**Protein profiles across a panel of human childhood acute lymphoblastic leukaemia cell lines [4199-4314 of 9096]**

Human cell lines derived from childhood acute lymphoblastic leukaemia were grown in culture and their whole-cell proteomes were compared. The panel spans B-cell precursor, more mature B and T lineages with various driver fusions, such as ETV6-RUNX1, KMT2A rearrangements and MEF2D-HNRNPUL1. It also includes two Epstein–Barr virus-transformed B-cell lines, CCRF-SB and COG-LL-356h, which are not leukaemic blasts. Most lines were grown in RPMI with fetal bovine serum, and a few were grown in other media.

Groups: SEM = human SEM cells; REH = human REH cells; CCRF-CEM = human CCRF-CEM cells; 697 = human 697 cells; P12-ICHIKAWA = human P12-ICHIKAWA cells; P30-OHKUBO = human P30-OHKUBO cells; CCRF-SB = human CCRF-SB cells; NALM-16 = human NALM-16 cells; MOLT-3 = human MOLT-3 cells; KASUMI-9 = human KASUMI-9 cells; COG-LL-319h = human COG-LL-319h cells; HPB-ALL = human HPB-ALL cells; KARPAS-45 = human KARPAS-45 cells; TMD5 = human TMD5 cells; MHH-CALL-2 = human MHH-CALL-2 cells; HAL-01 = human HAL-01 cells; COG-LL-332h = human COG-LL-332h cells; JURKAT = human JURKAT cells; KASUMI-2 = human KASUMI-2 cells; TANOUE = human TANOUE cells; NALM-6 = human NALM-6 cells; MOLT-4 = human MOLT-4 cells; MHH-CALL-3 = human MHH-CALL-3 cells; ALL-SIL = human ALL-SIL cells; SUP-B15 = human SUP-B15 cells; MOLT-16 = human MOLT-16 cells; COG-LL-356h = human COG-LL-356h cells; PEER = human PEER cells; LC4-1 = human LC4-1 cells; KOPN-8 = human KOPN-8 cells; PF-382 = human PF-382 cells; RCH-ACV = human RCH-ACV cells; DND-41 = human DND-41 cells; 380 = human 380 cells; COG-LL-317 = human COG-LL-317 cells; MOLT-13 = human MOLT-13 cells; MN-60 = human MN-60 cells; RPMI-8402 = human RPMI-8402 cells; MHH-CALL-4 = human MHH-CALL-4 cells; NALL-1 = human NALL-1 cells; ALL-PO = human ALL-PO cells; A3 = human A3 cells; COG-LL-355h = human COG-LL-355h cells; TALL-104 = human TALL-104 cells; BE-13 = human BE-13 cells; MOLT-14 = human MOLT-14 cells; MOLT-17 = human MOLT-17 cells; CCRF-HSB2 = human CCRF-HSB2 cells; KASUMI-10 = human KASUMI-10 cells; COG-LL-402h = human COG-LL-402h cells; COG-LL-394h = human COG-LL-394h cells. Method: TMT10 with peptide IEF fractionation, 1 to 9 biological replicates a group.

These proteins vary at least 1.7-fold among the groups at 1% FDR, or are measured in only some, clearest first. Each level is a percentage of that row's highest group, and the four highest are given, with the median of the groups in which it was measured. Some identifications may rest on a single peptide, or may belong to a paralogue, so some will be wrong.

EFHD1 (EF-hand domain-containing protein D1): COG-LL-332h (100), A3 (55), NALM-16 (31), TALL-104 (19), median of 21 (6); NSUN2 (RNA cytosine C(5)-methyltransferase NSUN2): A3 (100), MN-60 (84), TANOUE (76), HPB-ALL (76), median of 51 (61); ARHGEF1 (Rho guanine nucleotide exchange factor 1): TALL-104 (100), KOPN-8 (61), MOLT-16 (57), MOLT-13 (52), median of 51 (33); KRAS (GTPase KRas): NALM-16 (100), P30-OHKUBO (91), RCH-ACV (59), KOPN-8 (56), median of 51 (40); MAP3K6 (Mitogen-activated protein kinase kinase kinase 6): RPMI-8402 (100), NALM-6 (93), SEM (88), REH (84), median of 50 (47); AFTPH (Aftiphilin): CCRF-SB (100), COG-LL-356h (99), LC4-1 (71), KOPN-8 (67), median of 51 (53); PRSS57 (serine protease 57): BE-13 (100), KASUMI-10 (93), TALL-104 (89), PEER (58), median of 27 (7); PANK4 (4'-phosphopantetheine phosphatase): TALL-104 (100), COG-LL-355h (95), COG-LL-394h (94), NALL-1 (83), median of 51 (62); CHORDC1 (Cysteine and histidine-rich domain-containing protein 1): A3 (100), JURKAT (100), HPB-ALL (97), MN-60 (96), median of 51 (68); HLA-DOB (HLA class II histocompatibility antigen, DO beta chain): COG-LL-355h (100), CCRF-SB (95), 380 (91), COG-LL-356h (70), median of 36 (6); PACSIN2 (Protein kinase C and casein kinase substrate in neurons protein 2): MHH-CALL-4 (100), COG-LL-356h (94), NALM-16 (86), SUP-B15 (83), median of 51 (60); ARHGEF35 (Rho guanine nucleotide exchange factor 35): NALM-16 (100), CCRF-SB (82), COG-LL-356h (79), MOLT-16 (58), median of 29 (21); XRCC2 (DNA repair protein XRCC2): PEER (100), MOLT-3 (99), BE-13 (93), MOLT-14 (85), median of 51 (63); FOXJ2 (Forkhead box protein J2): COG-LL-394h (100), MHH-CALL-3 (99), 380 (88), DND-41 (88), median of 51 (72); MAP3K3 (mitogen-activated protein kinase kinase kinase 3): COG-LL-394h (100), ALL-SIL (98), MOLT-13 (93), TALL-104 (90), median of 51 (63); ZNF107 (Zinc finger protein 107): KASUMI-9 (100), ALL-SIL (73), TANOUE (69), COG-LL-319h (68), median of 51 (50); VEZT (vezatin, adherens junctions transmembrane protein): REH (100), MOLT-13 (99), RPMI-8402 (99), PF-382 (98), median of 51 (76); UIMC1 (BRCA1-A complex subunit RAP80): MN-60 (100), COG-LL-319h (89), NALM-6 (89), KOPN-8 (88), median of 51 (71); DTNBP1 (Dysbindin): COG-LL-394h (100), COG-LL-355h (88), COG-LL-402h (77), MHH-CALL-4 (74), median of 51 (59); ANKRD26 (ankyrin repeat domain 26): CCRF-CEM (100), TALL-104 (77), COG-LL-356h (76), COG-LL-317 (73), median of 46 (47); GOT1 (Aspartate aminotransferase, cytoplasmic): LC4-1 (100), CCRF-SB (93), NALM-16 (86), PEER (86), median of 51 (69).
POMT2 (Protein O-mannosyl-transferase 2): KASUMI-10 (100), BE-13 (97), NALM-16 (93), COG-LL-332h (89), median of 51 (63); PNKD (Probable thioesterase PNKD): KARPAS-45 (100), MOLT-4 (71), A3 (69), MOLT-3 (67), median of 51 (51); BLTP1 (Bridge-like lipid transfer protein family member 1): RPMI-8402 (100), MOLT-16 (85), CCRF-SB (84), CCRF-CEM (81), median of 51 (58); COL19A1 (Collagen alpha-1(XIX) chain): KOPN-8 (100), HAL-01 (29), COG-LL-356h (18), KASUMI-10 (13), median of 26 (6); MMP24OS (Protein MMP24OS): KARPAS-45 (100), MOLT-13 (94), KASUMI-10 (92), CCRF-CEM (90), median of 51 (51); BTBD3 (BTB/POZ domain-containing protein 3): HAL-01 (100), 697 (99), MOLT-16 (90), HPB-ALL (86), median of 44 (46); THOP1 (Thimet oligopeptidase): ALL-PO (100), TANOUE (91), COG-LL-356h (75), MN-60 (74), median of 51 (57); ACTR1A (Alpha-centractin): TALL-104 (100), MOLT-4 (99), DND-41 (96), BE-13 (96), median of 51 (77); USP4 (Ubiquitin carboxyl-terminal hydrolase 4): COG-LL-356h (100), P12-ICHIKAWA (94), COG-LL-402h (87), COG-LL-332h (87), median of 51 (72); TMEM128 (Transmembrane protein 128): P30-OHKUBO (100), HPB-ALL (99), TALL-104 (92), COG-LL-356h (89), median of 51 (60); MISP3 (Uncharacterized protein MISP3): CCRF-HSB2 (100), TALL-104 (91), TANOUE (87), PEER (74), median of 46 (20); MINK1 (Misshapen-like kinase 1): COG-LL-356h (100), CCRF-SB (83), TALL-104 (76), MN-60 (72), median of 51 (48); MEIS1 (Meis homeobox 1): SEM (100), KASUMI-10 (91), KOPN-8 (61), ALL-PO (61), median of 50 (22); TXNDC5 (Thioredoxin domain-containing protein 5): ALL-PO (100), MN-60 (96), TANOUE (95), LC4-1 (92), median of 51 (62); KATNB1 (Katanin p80 WD40 repeat-containing subunit B1): HPB-ALL (100), 697 (83), COG-LL-332h (82), JURKAT (79), median of 51 (62); BTN3A1 (Butyrophilin subfamily 3 member A1): TALL-104 (100), COG-LL-355h (77), SUP-B15 (74), ALL-PO (68), median of 51 (41); HNRNPD (Heterogeneous nuclear ribonucleoprotein D0): KARPAS-45 (100), COG-LL-402h (97), RPMI-8402 (96), COG-LL-319h (89), median of 51 (65); STRN (Striatin): TALL-104 (100), CCRF-HSB2 (90), COG-LL-402h (85), P12-ICHIKAWA (84), median of 51 (69); ATP6V1A (V-type proton ATPase catalytic subunit A): TALL-104 (100), KASUMI-10 (95), COG-LL-394h (89), COG-LL-355h (80), median of 51 (65); CHAC2 (Glutathione-specific gamma-glutamylcyclotransferase 2): A3 (100), JURKAT (95), MHH-CALL-3 (90), KARPAS-45 (87), median of 51 (67); CAMSAP1 (Calmodulin-regulated spectrin-associated protein 1): MHH-CALL-3 (100), LC4-1 (99), NALL-1 (96), COG-LL-319h (95), median of 51 (73).
DHX29 (ATP-dependent RNA helicase DHX29): A3 (100), TANOUE (90), JURKAT (89), MN-60 (89), median of 51 (69); ODF2 (outer dense fiber of sperm tails 2): MHH-CALL-3 (100), COG-LL-319h (97), COG-LL-355h (96), 697 (91), median of 51 (71); RPUSD2 (Pseudouridylate synthase RPUSD2): MHH-CALL-2 (100), TANOUE (76), SEM (73), NALM-6 (72), median of 51 (60); UBE2L6 (Ubiquitin/ISG15-conjugating enzyme E2 L6): CCRF-SB (100), DND-41 (92), COG-LL-356h (89), BE-13 (89), median of 51 (56); PPT1 (palmitoyl-protein thioesterase 1): TALL-104 (100), TMD5 (94), COG-LL-355h (91), MHH-CALL-4 (90), median of 51 (62); GAP43 (Neuromodulin): COG-LL-356h (100), LC4-1 (12), MOLT-14 (11), RCH-ACV (9), median of 13 (8); DNAJC10 (DnaJ homolog subfamily C member 10): MN-60 (100), HAL-01 (82), KASUMI-2 (77), SEM (72), median of 51 (54); IMPA1 (Inositol monophosphatase 1): SUP-B15 (100), TALL-104 (93), COG-LL-402h (88), MOLT-3 (82), median of 51 (60); NIF3L1 (NIF3-like protein 1): MN-60 (100), PEER (99), MOLT-14 (97), BE-13 (93), median of 51 (68); AIFM1 (Apoptosis-inducing factor 1, mitochondrial): KASUMI-10 (100), MN-60 (78), ALL-PO (76), CCRF-SB (71), median of 51 (54); NCOA7 (Nuclear receptor coactivator 7): PEER (100), MN-60 (88), NALL-1 (88), COG-LL-394h (88), median of 51 (51); MAP2K4 (Dual specificity mitogen-activated protein kinase kinase 4): TALL-104 (100), COG-LL-355h (73), COG-LL-332h (70), COG-LL-394h (69), median of 51 (57); SERAC1 (Protein SERAC1): PEER (100), KASUMI-10 (93), BE-13 (91), ALL-SIL (85), median of 51 (55); USP13 (Ubiquitin carboxyl-terminal hydrolase 13): 697 (100), SEM (90), KARPAS-45 (90), MHH-CALL-3 (88), median of 51 (65); RARA (Retinoic acid receptor alpha): ALL-PO (100), COG-LL-356h (96), TALL-104 (74), ALL-SIL (70), median of 51 (41); RGL2 (Ral guanine nucleotide dissociation stimulator-like 2): COG-LL-355h (100), COG-LL-402h (92), TMD5 (91), TALL-104 (90), median of 51 (60); ACTN4 (actinin alpha 4): TALL-104 (100), SUP-B15 (100), NALM-16 (98), 697 (95), median of 51 (63); DDX55 (ATP-dependent RNA helicase DDX55): ALL-PO (100), MOLT-4 (84), A3 (81), HPB-ALL (79), median of 51 (62); FKBP15 (FK506-binding protein 15): MHH-CALL-3 (100), KASUMI-10 (97), COG-LL-394h (95), CCRF-SB (94), median of 51 (66); HADHA (Trifunctional enzyme subunit alpha, mitochondrial): COG-LL-355h (100), MHH-CALL-4 (99), TALL-104 (98), KASUMI-10 (96), median of 51 (63); DTX2 (Probable E3 ubiquitin-protein ligase DTX2): TANOUE (100), COG-LL-402h (94), KASUMI-2 (82), KASUMI-10 (79), median of 30 (39).
TMEM161B (transmembrane protein 161B): HPB-ALL (100), BE-13 (95), CCRF-SB (91), COG-LL-356h (91), median of 51 (57); HLA-C (HLA class I histocompatibility antigen, C alpha chain): COG-LL-356h (100), CCRF-SB (80), KOPN-8 (67), HAL-01 (60), median of 50 (39); GINS4 (DNA replication complex GINS protein SLD5): KOPN-8 (100), RCH-ACV (97), MOLT-3 (97), PEER (93), median of 51 (75); PTRH2 (Peptidyl-tRNA hydrolase 2, mitochondrial): ALL-PO (100), MOLT-13 (78), TANOUE (78), MN-60 (75), median of 51 (53); TMEM38B (transmembrane protein 38B): JURKAT (100), HPB-ALL (95), KARPAS-45 (91), REH (89), median of 51 (54); CTDSP2 (Carboxy-terminal domain RNA polymerase II polypeptide A small phosphatase 2): COG-LL-317 (100), KARPAS-45 (96), HPB-ALL (88), DND-41 (87), median of 51 (60); XPO4 (Exportin-4): TANOUE (100), ALL-PO (92), MN-60 (82), NALM-6 (78), median of 51 (64); TBC1D8 (TBC1 domain family member 8): KASUMI-10 (100), SEM (87), KOPN-8 (77), CCRF-SB (54), median of 51 (28); EIF5B (Eukaryotic translation initiation factor 5B): CCRF-SB (100), TANOUE (99), COG-LL-356h (98), MOLT-4 (92), median of 51 (71); LY86 (Lymphocyte antigen 86): COG-LL-402h (100), 380 (98), P30-OHKUBO (87), KASUMI-10 (85), median of 51 (31); ANO1 (Anoctamin-1): COG-LL-355h (100), TMD5 (62), SUP-B15 (57), COG-LL-394h (47), median of 37 (9); ELF4 (ETS-related transcription factor Elf-4): TALL-104 (100), CCRF-SB (76), KASUMI-10 (73), CCRF-HSB2 (71), median of 51 (47); DOCK1 (Dedicator of cytokinesis protein 1): 697 (100), RPMI-8402 (72), SEM (56), HPB-ALL (55), median of 51 (18); FAF1 (FAS-associated factor 1): KARPAS-45 (100), NALL-1 (90), DND-41 (88), JURKAT (84), median of 51 (64); OMA1 (Metalloendopeptidase OMA1, mitochondrial): MN-60 (100), COG-LL-356h (99), 697 (92), KOPN-8 (90), median of 51 (62); ANKRD12 (Ankyrin repeat domain-containing protein 12): CCRF-HSB2 (100), COG-LL-402h (96), MHH-CALL-3 (90), TALL-104 (87), median of 51 (65); UBE3B (Ubiquitin-protein ligase E3B): ALL-PO (100), KASUMI-10 (96), P12-ICHIKAWA (94), CCRF-SB (90), median of 51 (68); LIG3 (DNA ligase 3): ALL-PO (100), MOLT-4 (85), JURKAT (80), MOLT-3 (80), median of 51 (65); PHKG2 (Phosphorylase b kinase gamma catalytic chain, liver/testis isoform): KASUMI-10 (100), COG-LL-394h (96), HPB-ALL (94), COG-LL-355h (92), median of 51 (65); FEZ2 (Fasciculation and elongation protein zeta-2): KASUMI-10 (100), MN-60 (99), NALM-16 (91), PEER (86), median of 51 (55); SLC66A2 (Solute carrier family 66 member 2): COG-LL-355h (100), COG-LL-394h (76), MHH-CALL-4 (54), MHH-CALL-2 (50), median of 46 (29).
TRMT10B (tRNA methyltransferase 10 homolog B): HPB-ALL (100), MN-60 (92), REH (91), KARPAS-45 (88), median of 51 (69); UBE2Q2 (Ubiquitin-conjugating enzyme E2 Q2): MOLT-16 (100), KOPN-8 (90), MHH-CALL-2 (86), KASUMI-10 (85), median of 51 (59); MIA3 (Transport and Golgi organization protein 1 homolog): SUP-B15 (100), KASUMI-2 (92), NALM-16 (90), MHH-CALL-3 (86), median of 51 (69); ARHGEF26 (Rho guanine nucleotide exchange factor 26): RPMI-8402 (100), HPB-ALL (79), JURKAT (75), A3 (73), median of 30 (11); SIRT7 (NAD-dependent protein deacetylase sirtuin-7): SEM (100), ALL-PO (98), KASUMI-10 (95), SUP-B15 (88), median of 51 (65); DOT1L (Histone-lysine N-methyltransferase, H3 lysine-79 specific): NALL-1 (100), ALL-PO (83), LC4-1 (76), ALL-SIL (75), median of 51 (60); GCC2 (GRIP and coiled-coil domain-containing protein 2): TANOUE (100), COG-LL-356h (86), A3 (78), CCRF-SB (78), median of 51 (66); CEP41 (Centrosomal protein of 41 kDa): MOLT-4 (100), KARPAS-45 (100), TANOUE (95), NALL-1 (93), median of 51 (78); TTC5 (Tetratricopeptide repeat protein 5): NALM-6 (100), NALM-16 (92), JURKAT (87), KARPAS-45 (83), median of 51 (63); ARID2 (AT-rich interactive domain-containing protein 2): KARPAS-45 (100), COG-LL-332h (99), DND-41 (98), PF-382 (97), median of 51 (78); AASDHPPT (L-aminoadipate-semialdehyde dehydrogenase-phosphopantetheinyl transferase): HPB-ALL (100), ALL-PO (91), DND-41 (88), MOLT-13 (88), median of 51 (68); FAM171A1 (Protein FAM171A1): ALL-SIL (100), 697 (97), KASUMI-2 (88), RCH-ACV (86), median of 51 (39); CASP8 (Caspase-8): TALL-104 (100), BE-13 (99), COG-LL-332h (91), PEER (90), median of 51 (65); TRIM3 (Tripartite motif-containing protein 3): TALL-104 (100), COG-LL-355h (59), MOLT-17 (56), ALL-PO (54), median of 51 (39); SNCB (Beta-synuclein): KOPN-8 (100), MHH-CALL-2 (32), 697 (30), KASUMI-10 (26), median of 46 (10); LEPROTL1 (leptin receptor overlapping transcript like 1): TALL-104 (100), DND-41 (98), MHH-CALL-2 (90), SUP-B15 (88), median of 51 (60); TRIP4 (Activating signal cointegrator 1): TALL-104 (100), CCRF-SB (84), ALL-PO (82), CCRF-HSB2 (81), median of 51 (66); ZNF706 (Zinc finger protein 706): ALL-SIL (100), COG-LL-394h (91), TMD5 (80), MHH-CALL-4 (75), median of 51 (50); MTHFD1 (methylenetetrahydrofolate dehydrogenase, cyclohydrolase and formyltetrahydrofolate synthetase 1): COG-LL-394h (100), ALL-SIL (94), NALM-16 (92), 380 (91), median of 51 (75); NEK1 (Serine/threonine-protein kinase Nek1): MOLT-4 (100), MOLT-3 (83), CCRF-SB (81), RPMI-8402 (80), median of 51 (61); TSC2 (Tuberin): COG-LL-355h (100), MN-60 (99), MHH-CALL-4 (98), JURKAT (98), median of 51 (83).
E2F6 (Transcription factor E2F6): JURKAT (100), REH (81), MOLT-3 (81), PF-382 (80), median of 51 (59); POLR3B (DNA-directed RNA polymerase III subunit RPC2): TANOUE (100), ALL-PO (95), KASUMI-2 (85), MN-60 (83), median of 51 (68); LMTK2 (Serine/threonine-protein kinase LMTK2): KASUMI-2 (100), MOLT-3 (100), SEM (98), NALM-6 (91), median of 51 (68); HS1BP3 (HCLS1-binding protein 3): COG-LL-394h (100), KASUMI-10 (97), COG-LL-355h (92), TALL-104 (89), median of 51 (54); IBTK (Inhibitor of Bruton tyrosine kinase): ALL-PO (100), MOLT-16 (91), NALM-6 (80), 380 (73), median of 51 (51); PRDX5 (Peroxiredoxin-5, mitochondrial): TALL-104 (100), COG-LL-394h (99), MN-60 (96), CCRF-SB (77), median of 51 (55); ATAD2 (ATPase family AAA domain-containing protein 2): MOLT-3 (100), ALL-SIL (84), HPB-ALL (83), PF-382 (81), median of 51 (64); CRTC2 (CREB regulated transcription coactivator 2): NALL-1 (100), COG-LL-394h (94), COG-LL-356h (77), COG-LL-355h (68), median of 51 (49); ADAM9 (Disintegrin and metalloproteinase domain-containing protein 9): ALL-PO (100), SEM (86), NALL-1 (83), CCRF-SB (77), median of 51 (46); TRAFD1 (TRAF-type zinc finger domain-containing protein 1): COG-LL-356h (100), CCRF-SB (99), NALL-1 (82), P12-ICHIKAWA (81), median of 51 (67); POMK (Protein O-mannose kinase): KARPAS-45 (100), ALL-PO (97), CCRF-CEM (79), MOLT-3 (75), median of 51 (53).